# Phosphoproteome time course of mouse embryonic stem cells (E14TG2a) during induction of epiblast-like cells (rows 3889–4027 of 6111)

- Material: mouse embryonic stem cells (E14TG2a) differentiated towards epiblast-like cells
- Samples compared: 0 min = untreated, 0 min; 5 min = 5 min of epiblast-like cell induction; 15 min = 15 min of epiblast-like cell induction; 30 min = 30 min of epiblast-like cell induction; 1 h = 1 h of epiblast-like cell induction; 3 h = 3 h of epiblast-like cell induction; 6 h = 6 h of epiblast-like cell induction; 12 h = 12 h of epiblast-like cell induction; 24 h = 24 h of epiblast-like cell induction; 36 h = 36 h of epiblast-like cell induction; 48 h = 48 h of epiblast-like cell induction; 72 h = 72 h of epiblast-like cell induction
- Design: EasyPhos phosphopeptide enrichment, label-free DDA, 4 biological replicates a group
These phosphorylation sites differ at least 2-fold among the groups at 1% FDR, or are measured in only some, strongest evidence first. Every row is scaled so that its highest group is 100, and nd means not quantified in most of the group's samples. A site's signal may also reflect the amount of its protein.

| Gene | Residue | Accession | Protein name | 0 min | 5 min | 15 min | 30 min | 1 h | 3 h | 6 h | 12 h | 24 h | 36 h | 48 h | 72 h |
| --- | --- | --- | --- | --- | --- | --- | --- | --- | --- | --- | --- | --- | --- | --- | --- |
| Ncl | T76 | P09405 | Nucleolin | 35 | 73 | 71 | 34 | 66 | 68 | 88 | 51 | 82 | 100 | 88 | 90 |
| Carmil1 | S1281 | Q6EDY6 | F-actin-uncapping protein LRRC16A | 22 | 40 | 100 | 53 | 42 | 20 | nd | nd | 12 | 29 | 16 | 15 |
| Safb | S24 | D3YXK2 | Scaffold attachment factor B1 | 76 | 100 | 64 | 33 | 34 | 32 | 28 | 30 | 29 | 26 | 39 | 42 |
| Nktr | S470 | P30415 | NK-tumor recognition protein | 96 | 98 | 100 | 88 | 36 | 29 | 36 | 81 | 83 | 81 | 57 | 35 |
| Jmjd1c | S762 | Q69ZK6 | Probable JmjC domain-containing histone demethylation protein 2C | 99 | 36 | nd | 47 | 29 | nd | 68 | 64 | 100 | 80 | 69 | 99 |
| Pcf11 | S182 | G3X9Z4 | Pre-mRNA cleavage complex 2 protein Pcf11 | nd | 52 | 100 | 88 | 20 | nd | nd | nd | nd | nd | nd | nd |
| Ndrg2 | S335 | Q9QYG0 | Protein NDRG2 | nd | 56 | 47 | 89 | 100 | 78 | 52 | 54 | 43 | 49 | 33 | 71 |
| Znf609 | S742 | Q8BZ47 | Zinc finger protein 609 | 46 | 46 | 44 | 32 | 29 | 33 | 36 | 32 | 64 | 84 | 75 | 100 |
| Cep89 | S77 | Q9CZX2 | Centrosomal protein of 89 kDa | nd | 18 | 17 | 35 | 43 | 65 | 76 | 90 | 77 | 100 | 63 | 63 |
| Trim28 | S473 | Q62318 | Transcription intermediary factor 1-beta | 47 | 90 | 100 | 85 | 49 | 34 | 25 | 22 | 26 | 30 | 77 | 33 |
| Lpin1 | S468 | Q91ZP3 | Phosphatidate phosphatase LPIN1 | nd | 33 | 32 | 100 | 60 | 70 | 52 | 47 | 45 | 37 | 25 | nd |
| Zmynd8 | S1141 | A2A484 | Zinc finger, MYND-type containing 8 | nd | 62 | 41 | nd | 25 | 27 | nd | nd | nd | 54 | 86 | 100 |
| Agfg1 | S293 | Q8K2K6 | Arf-GAP domain and FG repeat-containing protein 1 | 50 | 100 | 58 | 53 | 46 | 32 | 23 | 22 | 23 | 27 | 44 | 45 |
| Bcl11a | S625 | Q9QYE3 | BCL11 transcription factor A | nd | nd | nd | nd | nd | nd | nd | nd | 35 | 98 | 100 | 61 |
| Phactr2 | S74 | B1AVN8 | Phosphatase and actin regulator | 67 | 71 | 33 | 52 | 69 | 100 | 79 | 88 | 23 | nd | nd | nd |
| Mif | S14 | P34884 | Macrophage migration inhibitory factor | nd | nd | nd | nd | nd | nd | nd | 30 | 46 | 84 | 100 | 94 |
| Baz2a | S1356 | Q91YE5 | Bromodomain adjacent to zinc finger domain protein 2A | 69 | 92 | 93 | 97 | 100 | 68 | 66 | 52 | 58 | 77 | 57 | 35 |
| Prrc2a | S761 | Q7TSC1 | Protein PRRC2A | 45 | 53 | 42 | 58 | 56 | 43 | 45 | 57 | 78 | 100 | 90 | 54 |
| Cgnl1 | S301 | Q6AW69 | Cingulin-like protein 1 | 40 | nd | nd | nd | nd | nd | nd | 30 | 64 | 100 | 79 | 36 |
| Ranbp2 | S2117 | Q9ERU9 | E3 SUMO-protein ligase RanBP2 | 70 | 62 | 61 | 58 | 70 | 76 | 84 | 80 | 100 | 99 | 58 | 32 |
| Svil | S234 | Q8K4L3 | Supervillin | 43 | 100 | 53 | 75 | 57 | 69 | 25 | 22 | 83 | 69 | nd | nd |
| Dtl | S694 | Q3TLR7 | Denticleless protein homolog | nd | nd | nd | nd | nd | 18 | 19 | 27 | 29 | 100 | 37 | 15 |
| Ninl | S940 | Q6ZQ12 | Ninein-like protein | 100 | 79 | 74 | 63 | 53 | 28 | 23 | 30 | 72 | nd | 33 | 31 |
| Fbxl20 | S421 | Q9CZV8 | F-box/LRR-repeat protein 20 | 57 | 100 | 58 | 83 | 70 | 56 | 34 | 28 | 36 | 33 | 55 | 99 |
| Alpk3 | S1165 | Q924C5 | Alpha-protein kinase 3 | 45 | 46 | 56 | 47 | 90 | 100 | 64 | 33 | 23 | nd | nd | nd |
| Paxip1 | S230 | Q6NZQ4 | PAX-interacting protein 1 | 100 | 63 | 99 | 58 | 62 | 64 | 57 | 53 | 30 | 36 | 37 | 20 |
| Safb | T362 | D3YXK2 | Scaffold attachment factor B1 | 37 | 93 | 94 | 97 | 100 | nd | 39 | nd | nd | nd | 18 | nd |
| Hirip3 | S106 | Q8BLH7 | HIRA-interacting protein 3 | 100 | 22 | nd | nd | nd | nd | nd | 19 | 56 | 35 | nd | 23 |
| Dmrta1 | S468 | Q8CFG4 | Doublesex- and mab-3-related transcription factor A1 | 43 | 42 | 38 | 38 | 38 | 44 | 37 | 57 | 77 | 100 | 75 | 70 |
| Ccdc86 | S283 | Q9JJ89 | Coiled-coil domain-containing protein 86 | 40 | 35 | 38 | 39 | 46 | 48 | 61 | 47 | 66 | 100 | 92 | 66 |
| H1f10 | S130 | Q80ZM5 | H1 histone family, member X | nd | nd | nd | nd | nd | 45 | 37 | 46 | 26 | nd | nd | 100 |
| Vim | S73 | P20152 | Vimentin | nd | nd | nd | nd | 26 | 40 | 88 | 66 | 100 | 98 | nd | nd |
| Ccdc86 | S225 | Q9JJ89 | Coiled-coil domain-containing protein 86 | 28 | 29 | 33 | 42 | 50 | 36 | 42 | 51 | 36 | 40 | 62 | 100 |
| Acss2 | S30 | Q9QXG4 | Acetyl-coenzyme A synthetase, cytoplasmic | 70 | 80 | 72 | 95 | 74 | 91 | 76 | 77 | 100 | 60 | 47 | 23 |
| Gpatch8 | S985 | A2A6A1 | G patch domain-containing protein 8 | nd | 64 | 39 | 18 | 46 | 48 | 42 | 58 | 100 | 61 | 73 | 69 |
| Foxo3 | S279 | Q9WVH4 | Forkhead box protein O3 | 94 | 44 | 37 | 100 | 91 | 76 | 49 | 67 | 52 | 34 | 40 | 97 |
| Rapgef1 | S329 | Q91ZZ2 | CRK SH3-binding GNRP | 43 | nd | nd | nd | nd | 19 | 39 | 100 | 32 | 25 | 20 | 31 |
| Arhgap21 | S1592 | Q6DFV3 | Rho GTPase-activating protein 21 | 78 | 72 | 82 | 100 | 92 | 70 | 76 | 72 | 57 | 46 | 37 | 35 |
| Zfml | S1571 | E9QML5 | Zinc finger protein 638 | 40 | 45 | 57 | 58 | 67 | 37 | 45 | 40 | 71 | 100 | 84 | 62 |
| Zmym4 | S1543 and/or S1548 | A2A791 | Zinc finger MYM-type protein 4 | 80 | nd | 48 | 24 | 46 | 65 | 56 | 56 | 59 | 68 | 100 | 87 |
| Sipa1l3 | S1248 | G3X9J0 | Signal-induced proliferation-associated 1-like protein 3 | nd | 54 | 27 | nd | nd | nd | nd | 59 | 100 | 77 | 70 | 81 |
| Lmna | S22 | P48678 | Prelamin-A/C | 45 | 22 | 42 | 29 | 43 | 59 | 100 | 53 | 74 | 29 | 26 | nd |
| Kif13a | S1481 | Q9EQW7 | Kinesin-like protein | 92 | 89 | 100 | 82 | 83 | 77 | 81 | 79 | 69 | 29 | nd | nd |
| Sun1 | S202 | Q9D666 | SUN domain-containing protein 1 | 36 | 62 | 100 | nd | nd | 37 | 49 | 27 | 50 | 28 | nd | 28 |
| Dnajc6 | S734 | Q80TZ3 | Auxilin | 19 | 44 | 100 | 73 | 33 | 36 | 22 | 25 | 30 | nd | nd | nd |
| Tbx3 | S705 | P70324 | T-box transcription factor TBX3 | nd | 96 | 83 | 100 | 91 | nd | 46 | 20 | 16 | nd | nd | nd |
| Asf1a | S183 | Q9CQE6 | Histone chaperone ASF1A | 61 | 96 | 100 | 35 | nd | nd | 23 | 35 | 28 | nd | 48 | 49 |
| Gpn1 | S314 | Q8VCE2 | GPN-loop GTPase 1 | 54 | 100 | 74 | 92 | 84 | 49 | 32 | 23 | 32 | 49 | 35 | 32 |
| Atp11c | S1123 and/or S1126 | Q9QZW0 | Phospholipid-transporting ATPase 11C | 55 | 85 | 100 | 84 | 84 | 56 | 33 | 24 | 27 | 57 | 51 | 40 |
| Plekhg1 | S549 | F6S200 | Pleckstrin homology domain containing, family G (with RhoGef domain) member 1 | 72 | nd | 44 | 38 | 32 | 56 | 39 | 41 | 100 | 100 | 40 | nd |
| Cobl | S676 | Q5NBX1 | Protein cordon-bleu | 73 | 48 | 71 | 72 | 63 | 70 | 85 | 100 | 92 | 43 | 21 | nd |
| Wee1 | S136 | P47810 | Wee1-like protein kinase | 50 | 70 | 100 | 55 | 43 | 50 | 30 | 41 | 49 | 44 | 22 | 18 |
| Adam19 | S820 | O35674 | Disintegrin and metalloproteinase domain-containing protein 19 | 58 | 47 | 33 | nd | 52 | 100 | 83 | 73 | 62 | 47 | 17 | nd |
| Rsbn1 | S199 | Q80T69 | Lysine-specific demethylase 9 | 62 | 78 | 83 | 38 | 40 | 24 | 43 | 40 | 58 | 53 | 63 | 100 |
| Brwd1 | S1789 | Q921C3 | Bromodomain and WD repeat-containing protein 1 | 100 | 62 | 61 | 60 | 61 | 90 | 97 | 99 | 54 | 42 | 39 | 37 |
| Zc3hav1 | S265 | D3Z5I1 | Zinc finger CCCH-type antiviral protein 1 | 18 | 29 | 36 | 45 | 43 | 30 | 89 | 100 | 35 | nd | nd | nd |
| Mrnip | S132 | Q9D1F5 | MRN complex-interacting protein | 100 | 47 | 50 | nd | 25 | nd | nd | nd | 26 | nd | nd | nd |
| Pkn1 | S536 and/or S540 | P70268 | Serine/threonine-protein kinase N1 | 43 | 77 | 74 | 64 | 100 | 75 | 84 | 50 | 70 | 52 | 32 | 38 |
| Srsf5 | S250 | O35326 | Serine/arginine-rich splicing factor 5 | 31 | 36 | 42 | 58 | 77 | 100 | 78 | 62 | 41 | 57 | 40 | 42 |
| Ube4b | T27 | Q9ES00 | Ubiquitin conjugation factor E4 B | 30 | 55 | 75 | 22 | 43 | 52 | 48 | 33 | 71 | 92 | 81 | 100 |
| Usp24 | S1369 | B1AY13 | Ubiquitin carboxyl-terminal hydrolase 24 | 13 | 36 | 100 | 91 | 36 | 13 | nd | nd | nd | 12 | 14 | 27 |
| Tax1bp1 | S632 | Q3UKC1 | Tax1-binding protein 1 homolog | 59 | 27 | 29 | 33 | 26 | 54 | 85 | 66 | 92 | 74 | 53 | 100 |
| Top2b | S1568 | Q64511 | DNA topoisomerase 2-beta | 50 | 83 | 96 | 87 | 100 | 47 | 48 | 35 | 47 | 34 | 30 | 36 |
| Rbl1 | S1036 | Q64701 | Retinoblastoma-like protein 1 | 100 | 40 | 32 | 35 | 42 | 42 | 73 | 65 | 76 | 37 | 33 | 56 |
| Tnik | S740 | P83510 | Traf2 and NCK-interacting protein kinase | 100 | 61 | 46 | 40 | 40 | 52 | 57 | 76 | 74 | 30 | 23 | nd |
| Esrrb | S14 | Q61539 | Steroid hormone receptor ERR2 | 59 | 100 | 78 | 35 | 17 | 28 | 19 | nd | nd | nd | nd | nd |
| Ywhae | S210 | P62259 | 14-3-3 protein epsilon | 64 | 71 | 59 | 53 | 49 | 49 | 43 | 38 | 28 | 27 | 100 | 97 |
| Sltm | S999 | Q8CH25 | SAFB-like transcription modulator | 68 | 44 | 39 | 30 | 35 | 48 | 45 | 50 | 71 | 46 | 67 | 100 |
| Mcmbp | T160 | Q8R3C0 | Mini-chromosome maintenance complex-binding protein | 40 | 55 | 41 | 43 | 39 | 42 | 54 | 36 | 83 | 100 | 37 | 29 |
| Ranbp2 | S2299 | Q9ERU9 | E3 SUMO-protein ligase RanBP2 | 26 | 34 | 45 | 38 | 52 | 54 | 70 | 76 | 78 | 69 | 100 | 84 |
| Ranbp2 | S2113 | Q9ERU9 | E3 SUMO-protein ligase RanBP2 | 70 | 61 | 58 | 59 | 70 | 75 | 81 | 77 | 96 | 100 | 57 | 32 |
| Dennd5a | S1085 | Q6PAL8 | DENN domain-containing protein 5A | 87 | 76 | 70 | 36 | 37 | 86 | 100 | 73 | 62 | 28 | 29 | 63 |
| Racgap1 | S152 | Q9WVM1 | Rac GTPase-activating protein 1 | 60 | 25 | 34 | 32 | 44 | 31 | 40 | 70 | 98 | 90 | 82 | 100 |
| Akap12 | T265 | Q9WTQ5 | A-kinase anchor protein 12 | 21 | 36 | 44 | 48 | 88 | 100 | 46 | 31 | 33 | 32 | 29 | 35 |
| Twf1 | T349 | Q91YR1 | Twinfilin-1 | 100 | 65 | 64 | nd | 66 | 76 | 81 | 78 | 56 | 27 | nd | nd |
| Taf1 | S1831 | D3YZK4 | Transcription initiation factor TFIID subunit 1 | 100 | 39 | 47 | 91 | 78 | 74 | 67 | 86 | 94 | 87 | 75 | 47 |
| Ctnnd1 | S252 | P30999 | Catenin delta-1 | 37 | 37 | 37 | 43 | 33 | 39 | 51 | 69 | 65 | 76 | 78 | 100 |
| Lad1 | S62 | P57016 | Ladinin-1 | 22 | 33 | 36 | 36 | 33 | 25 | 9 | nd | nd | 13 | 20 | 100 |
| Phf11 | S333 | A6H5X4 | PHD finger protein 11 | 88 | 78 | 73 | 84 | 91 | 87 | 79 | 100 | 59 | 62 | 33 | 40 |
| Plekhg3 | S550 | Q4VAC9 | Pleckstrin homology domain-containing family G member 3 | 100 | 23 | 28 | 65 | 74 | 99 | 78 | 59 | 66 | 25 | 21 | nd |
| Smarcad1 | T54 | Q04692 | SWI/SNF-related matrix-associated actin-dependent regulator of chromatin subfamily A containing DEAD/H box 1 | 47 | 50 | 41 | 48 | 50 | 46 | 53 | 67 | 83 | 100 | 69 | 37 |
| Hdgfl2 | S266 | Q3UMU9 | Hepatoma-derived growth factor-related protein 2 | nd | nd | nd | nd | nd | 28 | 30 | 43 | 36 | 24 | 30 | 100 |
| Nes | S564 | Q6P5H2 | Nestin | nd | nd | 21 | 29 | nd | nd | nd | 34 | 51 | 26 | 49 | 100 |
| Ppp1r13l | S110 | Q5I1X5 | RelA-associated inhibitor | 30 | 100 | 82 | 68 | 57 | 33 | 34 | nd | 41 | 53 | 45 | 43 |
| Mark2 | S390 | Q05512 | Serine/threonine-protein kinase MARK2 | 78 | 42 | nd | nd | 26 | nd | 48 | 100 | 95 | 46 | 27 | nd |
| Rab11fip5 | S486 | Q8R361 | Rab11 family-interacting protein 5 | 100 | 73 | 55 | 20 | 27 | 51 | 60 | 16 | 58 | nd | nd | nd |
| Ess2 | S449 | O70279 | Splicing factor ESS-2 homolog | 32 | 12 | nd | nd | nd | 100 | 51 | 39 | 27 | 32 | 27 | 47 |
| Tfe3 | S551 | Q64092 | Transcription factor E3 | nd | nd | nd | nd | nd | 22 | 15 | 27 | 69 | 100 | 39 | nd |
| Slc23a2 | T79 | Q9EPR4 | Solute carrier family 23 member 2 | 35 | 72 | 70 | 81 | 92 | 61 | 20 | 99 | 81 | 98 | 100 | 57 |
| Mast4 | S1397 and/or S1403 | E9Q1Q1 | Microtubule-associated serine/threonine-protein kinase 4 | nd | 99 | 100 | nd | 41 | 50 | 51 | 49 | nd | 20 | nd | nd |
| Fkbp15 | S1018 | Q6P9Q6 | FK506-binding protein 15 | 100 | 77 | 52 | 30 | 30 | 22 | 37 | 22 | nd | nd | nd | nd |
| Fbxo34 | S19 | Q80XI1 | F-box only protein 34 | 67 | 44 | 39 | nd | nd | 29 | 40 | 38 | 69 | 96 | 81 | 100 |
| Tns1 | S966 | E9Q0S6 | Tensin-1 | 100 | 57 | 53 | 29 | 22 | 13 | 12 | 26 | 22 | nd | nd | nd |
| Trip12 | S1409 | G5E870 | E3 ubiquitin-protein ligase TRIP12 | 83 | 57 | 67 | 100 | 90 | 86 | 84 | 78 | 61 | 55 | 53 | 41 |
| Rtn4 | S165 | Q99P72 | Reticulon-4 | 33 | 84 | 86 | 87 | 100 | 55 | 28 | 32 | 32 | 30 | 31 | 47 |
| Lin54 | T235 | Q571G4 | Protein lin-54 homolog | 56 | 100 | 81 | 37 | nd | 27 | nd | nd | nd | nd | nd | 31 |
| Cap1 | S309 | P40124 | Adenylyl cyclase-associated protein 1 | 100 | 43 | 39 | 29 | 44 | 45 | 62 | 63 | 69 | 74 | 60 | 70 |
| Akap13 | S1626 | E9Q474 |  | nd | 40 | 35 | 87 | 47 | 37 | 47 | 82 | 66 | 89 | 100 | 47 |
| Cep128 | S1052 | Q8BI22 | Centrosomal protein of 128 kDa | 72 | 71 | 59 | 66 | 100 | 48 | 86 | 88 | 59 | 35 | 18 | 29 |
| Tnks1bp1 | S1612 | P58871 | 182 kDa tankyrase-1-binding protein | 61 | 53 | 57 | 67 | 69 | 75 | 81 | 70 | 44 | 33 | 57 | 100 |
| Tns1 | T1343 | E9Q0S6 | Tensin-1 | 78 | 65 | 43 | 52 | 35 | 47 | 65 | 100 | 92 | nd | nd | nd |
| Nrbp1 | S422 | Q99J45 | Nuclear receptor-binding protein | nd | 45 | 53 | 63 | 100 | 92 | 62 | 46 | 22 | 42 | 53 | 67 |
| Pum1 | S220 | Q80U78 | Pumilio homolog 1 | nd | nd | 23 | 22 | 32 | 55 | 65 | 66 | 51 | 100 | 51 | 37 |
| Atn1 | S617 | O35126 | Atrophin-1 | 100 | 88 | 78 | 79 | 83 | 55 | 71 | 61 | 47 | 36 | 35 | 39 |
| Chaf1a | T297 | Q9QWF0 | Chromatin assembly factor 1 subunit A | 41 | 42 | 45 | 31 | 40 | 56 | 56 | 54 | 47 | 88 | 100 | 70 |
| Psmd4 | T253 | O35226 | 26S proteasome non-ATPase regulatory subunit 4 | 37 | 54 | 30 | 59 | 53 | 62 | 69 | 100 | 97 | 89 | 73 | 75 |
| Ube2i | S71 | P63280 | SUMO-conjugating enzyme UBC9 | nd | 39 | 35 | 35 | 46 | 41 | 41 | 47 | 44 | 63 | 100 | 95 |
| Med17 | S10 | Q8VCD5 | Mediator of RNA polymerase II transcription subunit 17 | 27 | 100 | 99 | 73 | nd | nd | nd | nd | nd | nd | nd | nd |
| Mtmr7 | S591 | Q9Z2C9 | Phosphatidylinositol-3-phosphate phosphatase MTMR7 | nd | 23 | 18 | nd | 54 | 57 | 48 | 46 | 45 | 41 | 64 | 100 |
| Ncl | S577 | P09405 | Nucleolin | 36 | 25 | 29 | nd | nd | nd | nd | nd | nd | nd | 100 | nd |
| Chd9 | S610 and/or S615 | Q8BYH8 | Chromodomain-helicase-DNA-binding protein 9 | nd | nd | nd | 31 | 27 | nd | nd | 72 | 76 | 100 | 78 | 96 |
| Rad21 | S138 | Q61550 | Double-strand-break repair protein rad21 homolog | nd | nd | nd | 28 | nd | 43 | 100 | 54 | 64 | nd | 37 | nd |
| Bcor | S1443 | Q8CGN4 | BCL-6 corepressor | 37 | 31 | 37 | 23 | 21 | 49 | 49 | 70 | 95 | 100 | 61 | 55 |
| Prrt3 | S789 | Q6PE13 | Proline-rich transmembrane protein 3 | 44 | 39 | 25 | 84 | 100 | 50 | 48 | 30 | 33 | nd | nd | nd |
| Synrg | S998 | Q5SV85 | Synergin gamma | 26 | 100 | 95 | 95 | 66 | 48 | 22 | 30 | 53 | 42 | nd | 21 |
| Mtor | S2448 | Q9JLN9 | Serine/threonine-protein kinase mTOR | nd | 25 | 28 | 31 | 83 | 41 | 52 | 66 | 79 | 100 | 58 | 21 |
| Arhgap11a | S708 | Q80Y19 | Rho GTPase-activating protein 11A | 53 | 95 | 100 | 70 | 63 | 63 | 64 | 30 | 37 | 46 | 37 | 43 |
| Ell2 | S304 | Q3UKU1 | RNA polymerase II elongation factor ELL2 | 60 | 33 | nd | 26 | 22 | 54 | 65 | 88 | 100 | 69 | 72 | 76 |
| Zcchc8 | S601 | Q9CYA6 | Zinc finger CCHC domain-containing protein 8 | 100 | 73 | 68 | 69 | 62 | 55 | 60 | 67 | 47 | 41 | 34 | 38 |
| Akap12 | S552 | Q9WTQ5 | A-kinase anchor protein 12 | 64 | 38 | 29 | 43 | 59 | 61 | 63 | 92 | 67 | 59 | 100 | 87 |
| Clasp2 | S336 | Q8BRT1 | CLIP-associating protein 2 | nd | nd | nd | 18 | 19 | 48 | nd | nd | 53 | 51 | nd | 100 |
| Osbpl10 | S32 | S4R1M9 | Oxysterol-binding protein-related protein 10 | 100 | nd | 37 | 32 | 34 | nd | 59 | 65 | 81 | 62 | 43 | 28 |
| Jarid2 | S449 | Q62315 | Protein Jumonji | 34 | 39 | 38 | 40 | 37 | 51 | 64 | 92 | 100 | 73 | 52 | 32 |
| Brca1 | S1143 | P48754 | Breast cancer type 1 susceptibility protein homolog | 100 | 73 | 74 | 72 | 64 | 58 | 66 | 61 | 85 | 78 | 52 | 33 |
| Mki67 | T2283 | E9PVX6 | Proliferation marker protein Ki-67 | nd | 21 | nd | nd | nd | nd | 43 | 45 | 62 | 100 | nd | nd |
| Mtus2 | S1324 | Q3UHD3 | Microtubule-associated tumor suppressor candidate 2 homolog | 34 | 100 | 61 | 86 | 79 | 59 | 32 | 55 | 75 | 52 | 31 | 17 |
| Tp53bp1 | S822 | P70399 | TP53-binding protein 1 | 58 | 52 | 36 | 39 | 43 | 39 | nd | 48 | nd | nd | 84 | 100 |
| Mtcl2 | S139 and/or S140 | E1U8D0 | Microtubule cross-linking factor 2 | nd | nd | nd | 24 | 49 | 26 | 23 | 28 | 25 | 48 | 60 | 100 |
| Ripk3 | T399 | Q9QZL0 | Receptor-interacting serine/threonine-protein kinase 3 | 75 | 59 | 63 | 37 | 56 | 70 | 100 | 53 | 84 | 47 | 28 | 18 |
| Bcor | S423 | Q8CGN4 | BCL-6 corepressor | 53 | 54 | 51 | 49 | 40 | 54 | 58 | 74 | 97 | 100 | 53 | 79 |
| Srrm2 | S1377 | Q8BTI8 | Serine/arginine repetitive matrix protein 2 | 25 | 61 | 60 | 70 | 81 | 64 | 64 | 66 | 82 | 89 | 100 | 91 |
| Numa1 | S1838 | E9Q7G0 | Nuclear mitotic apparatus protein 1 | 45 | 45 | 37 | 42 | 45 | 84 | 89 | 87 | 80 | 100 | 93 | 94 |
| Kazn | T337 | Q69ZS8 | Kazrin | 86 | nd | nd | nd | nd | 23 | 37 | 100 | nd | nd | nd | nd |
| Map1b | S1686 | P14873 | Microtubule-associated protein 1B | nd | nd | nd | nd | 35 | 33 | 35 | 36 | 37 | 58 | 80 | 100 |
| Bcar3 | S365 | Q9QZK2 | Breast cancer anti-estrogen resistance protein 3 homolog | 85 | 29 | 23 | 36 | 26 | 53 | 75 | 100 | 77 | 59 | 60 | 48 |
| Nhsl3 | S159 | A2A7S8 | NHS-like protein 3 | 39 | 99 | 57 | 100 | 92 | 88 | 68 | 78 | 38 | 23 | nd | nd |
| Erf | S154 | P70459 | ETS domain-containing transcription factor ERF | 100 | 59 | 72 | 70 | 76 | 60 | 63 | 47 | 23 | 24 | 34 | 28 |
| Mki67 | T2013 | E9PVX6 | Proliferation marker protein Ki-67 | 43 | 35 | 47 | 33 | 49 | 54 | 88 | 39 | 89 | 100 | 49 | 82 |
| Wdtc1 | S227 | Q80ZK9 | WD and tetratricopeptide repeats protein 1 | 46 | 62 | 58 | 84 | 100 | 72 | 57 | 53 | 64 | 59 | 45 | 31 |